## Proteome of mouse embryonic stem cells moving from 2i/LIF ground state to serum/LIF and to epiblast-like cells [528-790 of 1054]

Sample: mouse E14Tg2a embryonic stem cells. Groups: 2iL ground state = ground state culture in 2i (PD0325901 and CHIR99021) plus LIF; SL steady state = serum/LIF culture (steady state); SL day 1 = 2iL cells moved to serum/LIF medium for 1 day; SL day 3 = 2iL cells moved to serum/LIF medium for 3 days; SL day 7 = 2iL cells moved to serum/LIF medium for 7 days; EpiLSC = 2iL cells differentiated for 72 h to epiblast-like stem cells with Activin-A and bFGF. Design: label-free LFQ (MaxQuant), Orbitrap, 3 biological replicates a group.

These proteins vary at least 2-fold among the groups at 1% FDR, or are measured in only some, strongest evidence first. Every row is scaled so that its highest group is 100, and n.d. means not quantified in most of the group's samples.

gene,accession,name,2iL ground state,SL steady state,SL day 1,SL day 3,SL day 7,EpiLSC
Hook1,Q8BIL5,Protein Hook homolog 1,44,69,72,93,100,94
Rhpn2,Q8BWR8,Rhophilin-2,38,36,54,87,72,100
Plin3,Q9DBG5,Perilipin-3,100,48,72,51,70,55
Ca4,Q64444,Carbonic anhydrase 4,n.d.,34,n.d.,47,78,100
Ufl1,Q8CCJ3,E3 UFM1-protein ligase 1,100,61,52,50,60,39
Lpp,Q8BFW7,Lipoma-preferred partner homolog,44,100,54,32,90,46
Coro1b,Q9WUM3,Coronin-1B,100,58,66,45,57,53
Fads2,Q9Z0R9,Acyl-CoA 6-desaturase,89,56,37,64,100,87
Dnpep,Q9Z2W0,Aspartyl aminopeptidase,100,48,67,46,57,51
Spg7,Q3ULF4,Mitochondrial inner membrane m-AAA protease component paraplegin,83,44,83,92,77,100
Ctsz,Q9WUU7,Cathepsin Z,33,62,32,54,100,53
Znf532,Q6NXK2,Zinc finger protein 532,40,99,99,91,100,93
Afg3l1,Q920A7,Mitochondrial inner membrane m-AAA protease component AFG3L1,82,42,78,84,74,100
Gfer,P56213,FAD-linked sulfhydryl oxidase ALR,100,37,89,94,59,88
Pex5,O09012,Peroxisomal targeting signal 1 receptor,83,45,82,71,47,100
Cggbp1,Q8BHG9,CGG triplet repeat-binding protein 1,100,45,86,43,45,42
Fam169a,Q5XG69,Soluble lamin-associated protein of 75 kDa,45,55,50,100,90,100
Wwp2,Q9DBH0,NEDD4-like E3 ubiquitin-protein ligase WWP2,100,45,51,39,53,42
Spice1,Q8C804,Spindle and centriole-associated protein 1,100,50,48,39,77,60
Flcn,Q8QZS3,Folliculin,100,36,52,37,42,33
Phc1,Q64028,Polyhomeotic-like protein 1,44,100,65,96,87,94
Bpnt1,Q9Z0S1,"3'(2'),5'-bisphosphate nucleotidase 1",100,65,47,43,66,40
Naxe,Q8K4Z3,NAD(P)H-hydrate epimerase,100,49,99,63,64,60
Hacd2,Q9D3B1,Very-long-chain (3R)-3-hydroxyacyl-CoA dehydratase 2,69,31,77,81,55,100
Ptms,Q9D0J8,Parathymosin,100,41,53,47,53,62
Plcb3,P51432,"1-phosphatidylinositol 4,5-bisphosphate phosphodiesterase beta-3",100,73,55,58,71,47
Fam25a,Q8CF02,Protein FAM25A,100,15,25,n.d.,n.d.,n.d.
Mob1b/Mob1a,Q8BPB0,MOB kinase activator 1B,100,37,72,53,58,75
Ncam1,P13595,Neural cell adhesion molecule 1,23,100,n.d.,n.d.,14,n.d.
Dppa5a,Q9CQS7,Developmental pluripotency-associated protein 5A,55,48,70,66,67,100
Sdhc,Q9CZB0,"Succinate dehydrogenase cytochrome b560 subunit, mitochondrial",100,44,55,44,54,69
Epn2,Q8CHU3,Epsin-2,100,35,61,41,49,55
Calcoco1,Q8CGU1,Calcium-binding and coiled-coil domain-containing protein 1,36,71,81,62,47,100
Mcam,Q8R2Y2,Cell surface glycoprotein MUC18,46,53,100,75,66,46
Septin8,Q8CHH9,Septin-8,59,24,100,38,42,34
Acyp1,P56376,Acylphosphatase-1,100,34,47,n.d.,27,44
Chek2,Q9Z265,Serine/threonine-protein kinase Chk2,93,80,38,78,100,75
Kbtbd8,Q3UQV5,Kelch repeat and BTB domain-containing protein 8,49,42,52,83,100,64
Nup210,Q9QY81,Nuclear pore membrane glycoprotein 210,100,33,53,55,68,73
Prrc2b,Q7TPM1,Protein PRRC2B,100,57,65,58,48,51
Znf280c,Q6P3Y5,Zinc finger protein 280C,75,100,38,65,72,82
Tmx2,Q9D710,Thioredoxin-related transmembrane protein 2,100,49,63,51,52,43
Maged1,Q9QYH6,Melanoma-associated antigen D1,100,47,49,44,45,53
Qser1,A0A338P6K9,Glutamine and serine-rich protein 1,39,62,38,100,66,92
Acaa2,Q8BWT1,"3-ketoacyl-CoA thiolase, mitochondrial",91,42,100,65,57,63
Dars2,Q8BIP0,"Aspartate--tRNA ligase, mitochondrial",41,73,44,85,100,83
Src,P05480,Proto-oncogene tyrosine-protein kinase Src,100,66,60,34,44,42
Fam162a,Q9D6U8,Protein FAM162A,47,69,53,86,100,57
Prkar2a,P12367,cAMP-dependent protein kinase type II-alpha regulatory subunit,90,45,100,64,51,47
Snx18,Q91ZR2,Sorting nexin-18,53,46,100,60,26,22
Mien1,Q9CQ86,Migration and invasion enhancer 1,100,40,59,65,85,81
Tubb3,Q9ERD7,Tubulin beta-3 chain,49,67,46,51,100,48
Itpr3,P70227,"Inositol 1,4,5-trisphosphate-gated calcium channel ITPR3",87,44,50,77,83,100
Znf516,Q7TSH3,Zinc finger protein 516,77,33,61,48,39,100
Spart,Q8R1X6,Spartin,100,29,28,n.d.,31,22
Qprt,Q91X91,Nicotinate-nucleotide pyrophosphorylase [carboxylating],96,42,n.d.,37,41,100
Gfpt2,Q9Z2Z9,Glutamine--fructose-6-phosphate aminotransferase [isomerizing] 2,73,92,49,89,100,74
Mettl13,Q91YR5,eEF1A lysine and N-terminal methyltransferase,45,100,80,93,98,100
Twf2,Q9Z0P5,Twinfilin-2,65,60,50,100,97,93
Nr2c2ap,Q3TV70,Nuclear receptor 2C2-associated protein,100,36,57,48,30,84
Arl6ip5,Q8R5J9,PRA1 family protein 3,44,63,100,84,96,49
Efhd2,Q9D8Y0,EF-hand domain-containing protein D2,100,41,61,52,71,67
Ctsl,P06797,Procathepsin L,36,35,60,54,100,42
Myo9b,Q9QY06,Unconventional myosin-IXb,100,40,70,61,69,83
Eml2,Q7TNG5,Echinoderm microtubule-associated protein-like 2,100,45,74,39,64,62
Ercc4,Q9QZD4,DNA repair endonuclease XPF,100,27,70,42,28,63
Mettl16,Q9CQG2,RNA N(6)-adenosine-methyltransferase METTL16,48,70,71,100,81,79
Mdc1,Q5PSV9,Mediator of DNA damage checkpoint protein 1,92,58,50,64,60,100
Lpcat3,Q91V01,Lysophospholipid acyltransferase 5,100,37,61,39,74,61
Rab27a,Q9ERI2,Ras-related protein Rab-27A,n.d.,34,36,51,100,36
Ajuba,Q91XC0,LIM domain-containing protein ajuba,43,70,100,81,79,87
Npepl1,Q6NSR8,Probable aminopeptidase NPEPL1,97,40,100,67,53,60
Gltp,Q9JL62,Glycolipid transfer protein,100,38,55,42,50,41
Adat2,Q6P6J0,tRNA-specific adenosine deaminase 2,100,78,60,37,53,37
Plod1,Q9R0E2,"Procollagen-lysine,2-oxoglutarate 5-dioxygenase 1",27,75,55,59,100,43
Camsap3,Q80VC9,Calmodulin-regulated spectrin-associated protein 3,88,43,69,81,91,100
Txnip,Q8BG60,Thioredoxin-interacting protein,41,36,88,79,100,98
Fhl1,P97447,Four and a half LIM domains protein 1,69,80,66,60,100,44
Hsd17b11,Q9EQ06,Estradiol 17-beta-dehydrogenase 11,43,58,51,68,54,100
Dock1,Q8BUR4,Dedicator of cytokinesis protein 1,100,62,31,36,41,29
Acaa1a/Acaa1b,Q921H8,"3-ketoacyl-CoA thiolase A, peroxisomal",100,84,65,54,97,50
Pccb,Q99MN9,"Propionyl-CoA carboxylase beta chain, mitochondrial",100,50,52,39,37,39
Arl8a,Q8VEH3,ADP-ribosylation factor-like protein 8A,100,37,69,51,55,52
Acsl3,Q9CZW4,Fatty acid CoA ligase Acsl3,100,71,50,59,57,63
Flot1,O08917,Flotillin-1,46,61,41,37,100,27
Sirt1,Q923E4,NAD-dependent protein deacetylase sirtuin-1,67,70,100,58,47,67
Rdh11,Q9QYF1,Retinol dehydrogenase 11,51,65,47,68,85,100
Fgd1,P52734,"FYVE, RhoGEF and PH domain-containing protein 1",55,41,52,87,77,100
Tpx2,A2APB8,Targeting protein for Xklp2,50,85,100,78,64,88
Idi1,P58044,Isopentenyl-diphosphate Delta-isomerase 1,80,86,46,87,100,93
Pals2,Q9JLB0,Protein PALS2,100,48,70,70,62,81
Crabp2,P22935,Cellular retinoic acid-binding protein 2,n.d.,33,n.d.,n.d.,70,100
Iqgap2,Q3UQ44,Ras GTPase-activating-like protein IQGAP2,41,78,56,51,100,31
Rap1gds1,E9Q912,Rap1 GTPase-GDP dissociation stimulator 1,62,56,42,63,100,78
Ube2v1,Q9CZY3,Ubiquitin-conjugating enzyme E2 variant 1,47,84,75,100,72,83
Asrgl1,Q8C0M9,Isoaspartyl peptidase/L-asparaginase,n.d.,74,26,61,100,57
Srpk2,O54781,SRSF protein kinase 2,69,52,30,34,100,38
Dhodh,O35435,"Dihydroorotate dehydrogenase (quinone), mitochondrial",100,45,53,77,98,87
Kank2,Q8BX02,KN motif and ankyrin repeat domain-containing protein 2,100,65,n.d.,32,45,43
Echdc2,Q3TLP5,"Enoyl-CoA hydratase domain-containing protein 2, mitochondrial",100,66,61,30,45,26
Fkbp15,Q6P9Q6,FK506-binding protein 15,100,42,40,33,50,41
Cryzl1,Q921W4,Quinone oxidoreductase-like protein 1,39,100,48,29,51,38
Mastl,Q8C0P0,Serine/threonine-protein kinase greatwall,50,73,42,73,78,100
Anpep,P97449,Aminopeptidase N,n.d.,37,49,100,58,81
Obsl1,D3YYU8,Obscurin-like protein 1,n.d.,65,100,34,46,41
Tipin,Q91WA1,TIMELESS-interacting protein,38,69,82,76,51,100
Tmem231,Q3U284,Transmembrane protein 231,100,n.d.,57,24,37,52
Commd5,Q8R395,COMM domain-containing protein 5,39,59,100,63,62,n.d.
Slc31a1,Q8K211,High affinity copper uptake protein 1,100,n.d.,n.d.,n.d.,26,n.d.
Plcd1,Q8R3B1,"1-phosphatidylinositol 4,5-bisphosphate phosphodiesterase delta-1",n.d.,n.d.,n.d.,27,100,25
Uqcrh,P99028,"Cytochrome b-c1 complex subunit 6, mitochondrial",100,43,52,39,40,80
Gdf3,Q07104,Growth/differentiation factor 3,72,39,100,82,71,72
Pc,Q05920,"Pyruvate carboxylase, mitochondrial",62,46,100,69,72,64
Mtmr7,Q9Z2C9,Phosphatidylinositol-3-phosphate phosphatase MTMR7,93,47,100,75,85,74
Mapkapk3,Q3UMW7,MAP kinase-activated protein kinase 3,n.d.,31,n.d.,81,94,100
Stxbp2,Q64324,Syntaxin-binding protein 2,100,42,81,78,76,80
Dcxr,Q91X52,L-xylulose reductase,71,49,100,75,90,45
Fah,P35505,Fumarylacetoacetase,84,100,n.d.,39,100,35
Msmo1,Q9CRA4,Methylsterol monooxygenase 1,49,31,43,61,50,100
Arhgap32,Q811P8,Rho GTPase-activating protein 32,34,41,100,n.d.,42,n.d.
Pls3,Q99K51,Plastin-3,79,100,47,51,75,63
Prkra,Q9WTX2,Interferon-inducible double-stranded RNA-dependent protein kinase activator A,67,100,37,53,75,39
Gtf2h1,Q9DBA9,General transcription factor IIH subunit 1,43,26,52,24,100,68
Cope,O89079,Coatomer subunit epsilon,97,100,93,56,85,43
Abhd10,Q6PE15,"Palmitoyl-protein thioesterase ABHD10, mitochondrial",100,38,75,67,87,88
Znf512,Q69Z99,Zinc finger protein 512,31,93,42,79,68,100
Rnf181,Q9CY62,E3 ubiquitin-protein ligase RNF181,100,44,59,48,56,48
Zscan10,Q3URR7,Zinc finger and SCAN domain-containing protein 10,49,84,100,85,69,60
Tnks1bp1,P58871,182 kDa tankyrase-1-binding protein,46,100,30,35,52,35
Adgre5,Q9Z0M6,Adhesion G protein-coupled receptor E5,100,n.d.,61,43,41,60
Atad2,Q8CDM1,ATPase family AAA domain-containing protein 2,100,63,62,44,64,52
Cars2,Q8BYM8,"Probable cysteine--tRNA ligase, mitochondrial",100,32,54,74,64,93
Aasdhppt,Q9CQF6,L-aminoadipate-semialdehyde dehydrogenase-phosphopantetheinyl transferase,49,100,56,90,89,92
Cnpy2,Q9QXT0,Protein canopy homolog 2,63,100,66,49,69,60
Ppa2,Q91VM9,"Inorganic pyrophosphatase 2, mitochondrial",66,49,65,89,78,100
Decr2,Q9WV68,"Peroxisomal 2,4-dienoyl-CoA reductase [(3E)-enoyl-CoA-producing]",100,n.d.,27,16,36,17
Atox1,O08997,Copper transport protein ATOX1,100,40,26,36,56,86
Cth,Q8VCN5,Cystathionine gamma-lyase,64,100,96,50,50,66
Dhtkd1,A2ATU0,2-oxoadipate dehydrogenase complex component E1,100,42,69,64,62,51
Add3,Q9QYB5,Gamma-adducin,100,32,45,33,44,45
Ivd,Q9JHI5,"Isovaleryl-CoA dehydrogenase, mitochondrial",100,45,66,51,39,65
Zdbf2,Q5SS00,DBF4-type zinc finger-containing protein 2 homolog,49,96,100,55,71,66
Cul4a,Q3TCH7,Cullin-4A,97,44,72,79,68,100
Gls,D3Z7P3,"Glutaminase kidney isoform, mitochondrial",100,62,55,46,73,52
Nt5c3a,Q9D020,Cytosolic 5'-nucleotidase 3A,100,38,46,75,75,88
Calb2/Calb1,Q08331,Calretinin,32,100,n.d.,n.d.,n.d.,n.d.
Tkfc,Q8VC30,Triokinase/FMN cyclase,75,85,94,77,100,49
Isoc2a,P85094,Isochorismatase domain-containing protein 2A,100,40,54,41,n.d.,n.d.
Rprd1a,Q8VDS4,Regulation of nuclear pre-mRNA domain-containing protein 1A,40,100,40,57,77,49
Hsd17b8,P50171,(3R)-3-hydroxyacyl-CoA dehydrogenase,100,34,74,61,69,54
Morc1,Q9WVL5,MORC family CW-type zinc finger protein 1,93,43,98,100,82,64
Stag1,Q9D3E6,Cohesin subunit SA-1,100,73,78,53,66,49
Nudt16l1,Q8VHN8,Tudor-interacting repair regulator protein,100,48,69,79,61,86
Brd9,Q3UQU0,Bromodomain-containing protein 9,77,44,100,45,38,48
Usp1,Q8BJQ2,Ubiquitin carboxyl-terminal hydrolase 1,31,64,100,56,34,31
Etv6,P97360,Transcription factor ETV6,100,n.d.,n.d.,n.d.,31,n.d.
Mettl1,Q9Z120,tRNA (guanine-N(7)-)-methyltransferase,100,77,40,49,51,59
Dock5,B2RY04,Dedicator of cytokinesis protein 5,81,40,100,51,42,46
Timm8b,P62077,Mitochondrial import inner membrane translocase subunit Tim8 B,100,53,63,32,55,72
Utrn,E9Q6R7,Utrophin,49,100,55,44,81,67
Eef1akmt1,Q9CY45,EEF1A lysine methyltransferase 1,37,86,49,48,51,100
Tmem256,Q5F285,Transmembrane protein 256,100,32,n.d.,n.d.,50,n.d.
Hgh1,Q8C3I8,Protein HGH1 homolog,45,100,61,78,85,88
Sephs2,P97364,"Selenide, water dikinase 2",69,51,84,41,38,100
Uqcr10,Q8R1I1,Cytochrome b-c1 complex subunit 9,100,45,60,74,41,76
Arhgap17,Q3UIA2,Rho GTPase-activating protein 17,100,57,67,44,47,57
Slc35f2,Q7TML3,Solute carrier family 35 member F2,100,43,62,66,50,n.d.
Ppp1r1a,Q9ERT9,Protein phosphatase 1 regulatory subunit 1A,40,83,n.d.,n.d.,64,100
Kyat3,Q71RI9,Kynurenine--oxoglutarate transaminase 3,100,53,60,58,45,46
Ecd,Q9CS74,Protein ecdysoneless homolog,43,87,100,83,65,65
Ist1,Q9CX00,IST1 homolog,100,47,53,48,63,54
Dppa3,Q8QZY3,Developmental pluripotency-associated protein 3,36,n.d.,n.d.,44,65,100
Dcaf4,Q99LF7,DDB1- and CUL4-associated factor 4,n.d.,29,40,62,n.d.,100
Sptbn2,Q68FG2,Spectrin beta chain,n.d.,37,n.d.,61,100,65
L2hgdh,Q91YP0,"L-2-hydroxyglutarate dehydrogenase, mitochondrial",70,46,50,100,89,100
Cpne1,Q8C166,Copine-1,62,100,70,65,71,46
Kat6b,Q8BRB7,Histone acetyltransferase KAT6B,100,38,39,39,33,32
Galnt1,O08912,Polypeptide N-acetylgalactosaminyltransferase 1,100,48,43,31,58,n.d.
Atf7ip,Q7TT18,Activating transcription factor 7-interacting protein 1,72,47,83,89,74,100
Znf296,E9Q6W4,Zinc finger protein 296,76,60,100,58,n.d.,34
Dmgdh,Q9DBT9,"Dimethylglycine dehydrogenase, mitochondrial",100,n.d.,48,n.d.,n.d.,n.d.
Atpaf1,Q811I0,ATP synthase mitochondrial F1 complex assembly factor 1,100,49,99,82,63,81
Nsdhl,Q9R1J0,"Sterol-4-alpha-carboxylate 3-dehydrogenase, decarboxylating",100,50,44,46,65,71
Ttc27,Q8CD92,Tetratricopeptide repeat protein 27,43,100,58,69,69,54
Mix23,Q8R3Q6,Protein MIX23,100,50,61,77,93,74
Tut1,Q8R3F9,Speckle targeted PIP5K1A-regulated poly(A) polymerase,78,100,82,57,55,48
Rab18,P35293,Ras-related protein Rab-18,100,68,64,57,69,49
Cks1b,P61025,Cyclin-dependent kinases regulatory subunit 1,46,100,73,55,52,66
Cmss1,Q9CZT6,Protein CMSS1,44,94,64,100,78,80
Nadk2,Q8C5H8,"NAD kinase 2, mitochondrial",100,44,75,80,65,74
1810009A15Rik,Q9D937,Uncharacterized protein C11orf98 homolog,47,100,83,86,66,66
Ube2e3/Ube2e2,P52483,Ubiquitin-conjugating enzyme E2 E3,63,100,35,52,85,53
Lss,Q8BLN5,Lanosterol synthase,59,42,39,63,64,100
Arfgap3,Q9D8S3,ADP-ribosylation factor GTPase-activating protein 3,100,38,55,53,56,38
Rida,P52760,2-iminobutanoate/2-iminopropanoate deaminase,49,100,43,58,95,57
Urm1,Q9D2P4,Ubiquitin-related modifier 1,100,31,n.d.,n.d.,47,n.d.
Kdm4c,Q8VCD7,Lysine-specific demethylase 4C,49,39,78,100,84,42
Map2k3,O09110,Dual specificity mitogen-activated protein kinase kinase 3,100,49,97,81,76,91
Rab8a,P55258,Ras-related protein Rab-8A,100,50,71,66,72,61
Atad5,Q4QY64,ATPase family AAA domain-containing protein 5,55,72,40,44,100,66
Ncdn,Q9Z0E0,Neurochondrin,49,75,96,100,73,97
Fkbp1a,P26883,Peptidyl-prolyl cis-trans isomerase FKBP1A,48,94,65,80,85,100
Esd,Q9R0P3,S-formylglutathione hydrolase,74,64,100,44,58,50
Slc7a5,Q9Z127,Large neutral amino acids transporter small subunit 1,49,59,82,88,70,100
Lyplal1,Q3UFF7,Lysophospholipase-like protein 1,80,100,39,71,91,89
Nt5c,Q9JM14,"5'(3')-deoxyribonucleotidase, cytosolic type",41,100,56,n.d.,75,n.d.
Ppp2r5a,Q6PD03,Serine/threonine-protein phosphatase 2A 56 kDa regulatory subunit alpha isoform,40,58,100,58,42,57
Glul,P15105,Glutamine synthetase,63,71,100,78,65,45
Gpn3,Q9D3W4,GPN-loop GTPase 3,100,39,46,43,57,60
Hspb8,Q9JK92,Heat shock protein beta-8,100,n.d.,n.d.,n.d.,31,28
Trmt1l,A2RSY6,tRNA (guanine(27)-N(2))-dimethyltransferase,43,97,53,59,100,55
Cisd2,Q9CQB5,CDGSH iron-sulfur domain-containing protein 2,41,100,44,55,77,47
Mpst,Q99J99,3-mercaptopyruvate sulfurtransferase,34,100,48,36,83,38
Resf1,Q5DTW7,Retroelement silencing factor 1,63,50,100,90,59,64
Nup62cl,A2AG10,Nucleoporin 62 C-terminal like,47,n.d.,100,30,61,30
Fbxl19,Q6PB97,F-box/LRR-repeat protein 19,43,100,40,72,79,68
Irf2bp2,E9Q1P8,Interferon regulatory factor 2-binding protein 2,88,55,73,45,41,100
Copz1,P61924,Coatomer subunit zeta-1,100,94,80,73,86,34
Mtmr12,Q80TA6,Myotubularin-related protein 12,100,46,63,39,45,33
Coro1a,O89053,Coronin-1A,n.d.,51,n.d.,37,100,n.d.
Man2b1,O09159,Lysosomal alpha-mannosidase,100,34,60,49,49,53
Klf5,Q9Z0Z7,Krueppel-like factor 5,61,93,100,65,72,42
Fsd1,Q7TPM6,Fibronectin type III and SPRY domain-containing protein 1,38,95,60,71,100,n.d.
Ube2g1,P62254,Ubiquitin-conjugating enzyme E2 G1,59,47,25,44,76,100
Mrpl40,Q9Z2Q5,Large ribosomal subunit protein mL40,100,57,55,n.d.,82,36
Nisch,Q80TM9,Nischarin,100,95,90,48,53,66
Naa40,Q8VE10,N-alpha-acetyltransferase 40,100,63,72,48,64,56
Wipi2,Q80W47,WD repeat domain phosphoinositide-interacting protein 2,42,95,76,100,66,88
Pcyt2,Q922E4,Ethanolamine-phosphate cytidylyltransferase,100,46,57,66,76,96
Gng5,Q80SZ7,Guanine nucleotide-binding protein G(I)/G(S)/G(O) subunit gamma-5,100,52,57,49,65,66
Ankmy2,Q3TPE9,Ankyrin repeat and MYND domain-containing protein 2,91,100,71,46,55,42
Rcn2,Q8BP92,Reticulocalbin-2,50,100,48,35,44,51
Aup1,P70295,Lipid droplet-regulating VLDL assembly factor AUP1,68,43,100,58,41,55
Tpmt,O55060,Thiopurine S-methyltransferase,96,91,54,37,100,53
Lama5,Q61001,Laminin subunit alpha-5,n.d.,47,100,69,72,54
Dgka,O88673,Diacylglycerol kinase alpha,n.d.,44,51,43,100,50
Clns1a,Q61189,Methylosome subunit pICln,41,100,57,61,61,86
Hpf1,Q8CFE2,Histone PARylation factor 1,69,58,49,65,100,86
Trim27,Q62158,Zinc finger protein RFP,32,69,91,91,76,100
Mtm1,Q9Z2C5,Myotubularin,100,n.d.,43,n.d.,n.d.,n.d.
Tbc1d13,Q8R3D1,TBC1 domain family member 13,100,68,68,47,55,48
Znf462,B1AWL2,Zinc finger protein 462,41,68,70,62,49,100
Mtcl1,Q3UHU5,Microtubule cross-linking factor 1,62,49,60,83,53,100
Dgcr8,Q9EQM6,Microprocessor complex subunit DGCR8,48,58,78,68,100,70
Zfp1005,A2AU83,Zinc finger protein 1005,73,50,100,59,33,27
Banf1,O54962,Barrier-to-autointegration factor,93,94,76,46,76,100
Dab2ip,Q3UHC7,Disabled homolog 2-interacting protein,100,68,94,48,40,63
Abr,Q5SSL4,Active breakpoint cluster region-related protein,100,52,70,47,49,42
Paox,Q8C0L6,Peroxisomal N(1)-acetyl-spermine/spermidine oxidase,100,45,62,43,79,56
Acss1,Q99NB1,"Acetyl-coenzyme A synthetase 2-like, mitochondrial",100,n.d.,35,n.d.,n.d.,n.d.
Ahdc1,Q6PAL7,Transcription factor Gibbin,42,54,55,54,50,100
Mboat7,Q8CHK3,Membrane-bound acylglycerophosphatidylinositol O-acyltransferase MBOAT7,100,36,35,n.d.,n.d.,n.d.
Tdp2,Q9JJX7,Tyrosyl-DNA phosphodiesterase 2,100,49,67,28,46,48
Tk1,P04184,"Thymidine kinase, cytosolic",100,57,46,47,57,82
Cdh1,P09803,Cadherin-1,50,65,100,94,75,76
Pip4k2c,Q91XU3,Phosphatidylinositol 5-phosphate 4-kinase type-2 gamma,100,45,69,56,71,75
Psph,Q99LS3,Phosphoserine phosphatase,49,100,56,63,75,77
Dctd,Q8K2D6,Deoxycytidylate deaminase,44,44,50,62,48,100
Zmynd8,A2A483,"Zinc finger, MYND-type containing 8",44,87,41,55,95,100
Srcap,E9Q9V7,Snf2-related CREBBP activator protein,100,42,62,51,54,52
Macrod1,Q922B1,ADP-ribose glycohydrolase MACROD1,100,n.d.,75,38,n.d.,30
Iqcb1,Q8BP00,IQ calmodulin-binding motif-containing protein 1,100,63,50,49,86,79
Ccdc22,Q9JIG7,Coiled-coil domain-containing protein 22,100,79,93,73,98,47